**Duodenal proteome of mast cell ST2 conditional knockout and littermate control mice, naive or infected with Heligmosomoides polygyrus bakeri**

Short pieces of duodenum were taken from naive mice and from mice 14 days after oral infection with the intestinal nematode Heligmosomoides polygyrus bakeri, a standard model of type 2 immunity. The knockout mice carry Cre under the Mcpt5 promoter, which deletes the floxed gene for ST2 (the IL-33 receptor subunit) mainly in connective-tissue-type mast cells; littermates lacking Cre served as controls. By day 14 the adult worms have left the gut wall for the lumen, and luminal contents were flushed away before the tissue was processed.

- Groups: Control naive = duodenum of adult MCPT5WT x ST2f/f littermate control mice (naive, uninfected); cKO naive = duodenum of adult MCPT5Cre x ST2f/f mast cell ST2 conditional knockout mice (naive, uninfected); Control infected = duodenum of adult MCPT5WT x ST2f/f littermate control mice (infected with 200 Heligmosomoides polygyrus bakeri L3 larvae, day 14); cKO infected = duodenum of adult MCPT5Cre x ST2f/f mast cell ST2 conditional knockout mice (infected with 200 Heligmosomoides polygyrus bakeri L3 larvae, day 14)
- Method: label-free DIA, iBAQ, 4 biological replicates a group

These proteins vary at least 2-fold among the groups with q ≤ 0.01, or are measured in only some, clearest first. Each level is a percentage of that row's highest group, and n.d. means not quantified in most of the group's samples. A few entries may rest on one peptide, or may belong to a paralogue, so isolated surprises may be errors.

gene name	Control naive	cKO naive	Control infected	cKO infected
Pla2g4c	<1	<1	100	42
Gsdmc2	<1	<1	100	40
Mboat1	<1	n.d.	44	100
Mcpt1	3	7	100	60
Napepld	91	100	5	4
Ang4	5	6	100	70
P01660	4	6	100	38
Serpinb5	8	5	53	100
Lct	100	95	6	14
Arg1	8	10	100	55
Defa29	58	100	9	11
Chia	100	51	10	12
Csgalnact2	100	73	89	11
Plcl1	90	100	23	27
Atp11b	10	9	100	65
Il1rn	13	12	51	100
Fth1	82	100	14	26
Oat	95	100	28	29
Prxl2a	100	80	29	20
Fbp1	100	86	23	21
Gpx2	23	28	92	100
Neu3	100	90	28	30
Crym	100	91	32	28
Me1	31	17	100	79
Hmgcr	22	24	70	100
Capg	30	27	68	100
Ugt1a1	100	96	22	33
Ftl1	88	100	34	31
Iap	100	96	24	37
Cyp51a1	32	29	78	100
C8g	100	18	54	76
Pipox	100	94	28	26
Gch1	29	24	64	100
Sqle	39	33	78	100
Ptprn	79	100	30	22
Pdzk1	99	100	19	25
Lhpp	96	100	29	31
Cyp2d26	100	92	20	24
Pxmp2	100	82	33	30
Fdft1	35	25	83	100
Sv2a	100	74	24	51
Ces1d	100	94	51	42
Flrt3	34	31	72	100
Sparc	31	34	79	100
Akr1b8	38	31	76	100
Khk	100	99	31	32
Cyp4b1	100	79	29	36
Ripk3	30	31	65	100
Nat8f5	100	82	32	35
Nmes1	28	35	100	98
Sbspon	100	99	46	35
Tmem65	90	100	49	47
Pmvk	37	33	71	100
Rdh7	98	100	29	30
Fam83b	34	38	76	100
Aspa	100	98	35	35
Arg2	84	100	38	36
Egfr	52	38	72	100
Negr1	85	100	40	37
Ephx1	100	84	46	35
Slc5a1	86	100	32	36
Glod5	100	99	38	44
Fgb	60	42	100	95
Adh1	97	100	41	35
Aadac	100	98	35	41
Maob	99	100	45	49
Hmgcs1	39	37	73	100
Pbld2	100	86	51	42
Plscr4	94	100	38	42
Ankh	100	100	38	46
Cubn	61	100	41	41
Rgn	77	100	41	45
Pepd	95	100	45	49
Otc	96	100	38	41
Agmat	100	97	41	50
Nob1	41	48	61	100
Slc46a1	93	100	41	47
Krt8	46	46	81	100
Syngr3	87	100	47	46
Fgg	63	46	100	95
Flnb	44	47	71	100
Itih3	100	89	82	41
Adamtsl5	90	100	42	54
Aldh1a1	100	91	59	44
Hsd17b7	48	46	77	100
Me2	92	100	48	48
Gstm3	100	93	59	41
Syt1	90	100	42	51
Map6	77	100	56	49
Lrrfip1	47	51	90	100
Fn1	46	48	80	100
Chpt1	77	100	44	43
Dbn1	43	46	83	100
Xylb	100	91	62	50
Acsl3	49	47	70	100
Cat	100	94	46	54
Raph1	47	56	93	100
Plek2	48	54	68	100
Prph	100	95	60	49
Ces2c	100	86	48	55
Stap2	54	48	98	100
Fmo2	99	100	60	50
Sgcb	93	100	49	57
Csrp2	51	49	74	100
Ly6c1	100	83	55	49

In both genotypes, infected duodenum has the highest levels of Pla2g4c, gasdermin C2, mast cell protease 1, angiogenin-4, arginase-1 and IL-1 receptor antagonist, typical of the type 2 epithelial and mast cell response to this worm. Naive tissue is highest for enterocyte absorptive and metabolic enzymes such as lactase, intestinal alkaline phosphatase, fructose-1,6-bisphosphatase and Napepld, consistent with the epithelial remodelling that infection causes. Because this is whole tissue, many differences reflect shifts in cell composition, including mast cell and plasma cell expansion, rather than changes within one cell type.